## Human vastus lateralis muscle proteome before and during 14 days of knee-brace immobilization

Healthy, physically active young men had one knee fixed at 60° flexion in a brace and walked on crutches without bearing weight on that leg for 14 days. Needle biopsies of the vastus lateralis of the immobilized leg were taken just before immobilization and after 3 and 14 days. Exercise training was standardized for four weeks beforehand, and diet was provided from a week before baseline through the whole immobilization period. Unloading of this kind causes measurable loss of thigh muscle size and strength within two weeks.

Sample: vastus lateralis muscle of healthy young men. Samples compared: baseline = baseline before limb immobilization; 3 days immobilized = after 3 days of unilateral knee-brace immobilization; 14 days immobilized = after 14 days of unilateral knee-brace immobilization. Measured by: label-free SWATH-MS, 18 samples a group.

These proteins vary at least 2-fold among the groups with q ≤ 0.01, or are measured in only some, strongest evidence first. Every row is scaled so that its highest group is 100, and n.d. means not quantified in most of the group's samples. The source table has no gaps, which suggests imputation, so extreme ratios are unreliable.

Gene,Protein id,Protein name,baseline,3 days immobilized,14 days immobilized
ANKRD1,Q15327,Ankyrin repeat domain-containing protein 1,25,22,100
FTL,P02792,Ferritin light chain,41,46,100
COPA,P53621,Coatomer subunit alpha,48,100,77
PDK2,Q15119,"[Pyruvate dehydrogenase (acetyl-transferring)] kinase isozyme 2, mitochondrial",85,100,44
USP15,Q9Y4E8,Ubiquitin carboxyl-terminal hydrolase 15,100,44,69
MYL4,P12829,Myosin light chain 4,63,48,100
RARS1,P54136,"Arginine--tRNA ligase, cytoplasmic",100,45,63

ANKRD1, a stress-responsive muscle ankyrin-repeat protein known to rise with disuse and denervation, is highest at day 14. The embryonic/atrial myosin light chain MYL4 and ferritin light chain also peak at day 14, while the mitochondrial regulator PDK2 is lowest then. Coatomer subunit COPA peaks early, at day 3.